== Proteins of human vestibular schwannoma from two tumour regions compared with cervical plexus nerve ==

Vestibular schwannoma is a benign tumour of Schwann cells on the vestibulocochlear nerve. Tumour tissue was taken from two regions, the fundus of the internal auditory canal and the part extending into the cerebellopontine angle, and a peripheral nerve of the cervical plexus served as non-tumour control tissue. Small pieces of tissue were digested directly with trypsin, without reduction or alkylation, so the peptides come mostly from readily accessible proteins.

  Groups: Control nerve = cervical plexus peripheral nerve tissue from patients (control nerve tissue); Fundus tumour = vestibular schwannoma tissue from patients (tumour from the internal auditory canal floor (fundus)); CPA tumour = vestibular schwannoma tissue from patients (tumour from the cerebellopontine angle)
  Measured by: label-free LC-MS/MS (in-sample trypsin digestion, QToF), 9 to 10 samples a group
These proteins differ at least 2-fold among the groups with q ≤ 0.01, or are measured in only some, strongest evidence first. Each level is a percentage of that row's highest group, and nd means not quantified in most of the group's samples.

Gene name,Accession,Protein,Control nerve,Fundus tumour,CPA tumour
EHD2,Q9NZN4,EH domain-containing protein 2,100,7,5
OGN,P20774,Mimecan,100,13,2
PMP2,P02689,Myelin P2 protein,100,7,2
PRX,Q9BXM0,Periaxin,100,8,4
TUBB3,Q13509,Tubulin beta-3 chain,100,6,8
CAVIN1,Q6NZI2,Caveolae-associated protein 1,100,11,10
LUM,P51884,Lumican,100,20,14
PRELP,P51888,Prolargin,100,19,11
COL6A2,P12110,Collagen alpha-2(VI) chain,100,30,10
HPX,P02790,Hemopexin,100,35,20
ANXA1,P04083,Annexin A1,20,62,100
TAGLN,Q01995,Transgelin,100,7,10
DCN,P07585,Decorin,100,13,nd
PPIA,P62937,Peptidyl-prolyl cis-trans isomerase A,17,53,100
IGHG2,P01859,Immunoglobulin heavy constant gamma 2,100,24,11
TF,P02787,Serotransferrin,100,27,20
FASN,P49327,Fatty acid synthase,100,26,14
ALDH1A1,P00352,Aldehyde dehydrogenase 1A1,23,57,100
VDAC1,P21796,Non-selective voltage-gated ion channel VDAC1,21,73,100
BGN,P21810,Biglycan,100,31,17
COL6A1,P12109,Collagen alpha-1(VI) chain,100,39,18
COL6A3,P12111,Collagen alpha-3(VI) chain,100,62,22
MYL6,P60660,Myosin light polypeptide 6,100,43,29
SEPTIN2,Q15019,Septin-2,37,92,100
GATM,P50440,"Glycine amidinotransferase, mitochondrial",30,100,71
THBS1,P07996,Thrombospondin-1,27,91,100
DAG1,Q14118,Dystroglycan 1,37,100,79
ITIH2,P19823,Inter-alpha-trypsin inhibitor heavy chain H2,24,91,100
HNRNPU,Q00839,Heterogeneous nuclear ribonucleoprotein U,35,78,100
HSP90B1,P14625,Endoplasmin,43,88,100
CP,P00450,Ceruloplasmin,100,60,29
HSPA5,P11021,Endoplasmic reticulum chaperone BiP,42,67,100
IGHG1,P01857,Immunoglobulin heavy constant gamma 1,100,28,32
TGFBI,Q15582,Transforming growth factor-beta-induced protein ig-h3,100,53,32
CAPNS1,P04632,Calpain small subunit 1,100,49,32
COL28A1,Q2UY09,Collagen alpha-1(XXVIII) chain,30,100,72
CANX,P27824,Calnexin,31,100,97
ANK3,Q12955,Ankyrin-3,27,82,100
PRDX6,P30041,Peroxiredoxin-6,100,63,45
ANXA2,P07355,Annexin A2,43,97,100
CRYAB,P02511,Alpha-crystallin B chain,37,72,100
SERPING1,P05155,Plasma protease C1 inhibitor,100,38,47
VCL,P18206,Vinculin,100,60,41
HSP90AA1,P07900,Heat shock protein HSP 90-alpha,45,68,100
ADH1B/ADH1A,P00325,All-trans-retinol dehydrogenase [NAD(+)] ADH1B,100,39,46
FH,P07954,"Fumarate hydratase, mitochondrial",100,49,41
FLOT2,Q14254,Flotillin-2,100,50,47
ANXA5,P08758,Annexin A5,47,100,95
PPIB,P23284,Peptidyl-prolyl cis-trans isomerase B,42,71,100
PDIA3,P30101,Protein disulfide-isomerase A3,44,100,94
LAMA4,Q16363,Laminin subunit alpha-4,49,100,65
LGALS3,P17931,Galectin-3,48,96,100

The myelin proteins PMP2 and periaxin are highest in the control nerve, which fits the poor myelination of schwannoma tissue. Collagen VI chains and small leucine-rich proteoglycans such as lumican, prolargin, mimecan and biglycan also peak in the nerve, and decorin was not detected in the cerebellopontine angle tumour, while annexin A1, ALDH1A1, VDAC1 and cyclophilin A are higher in the tumour samples. Plasma proteins (hemopexin, transferrin, ceruloplasmin, IgG) are also higher in the control nerve and may partly reflect its blood content.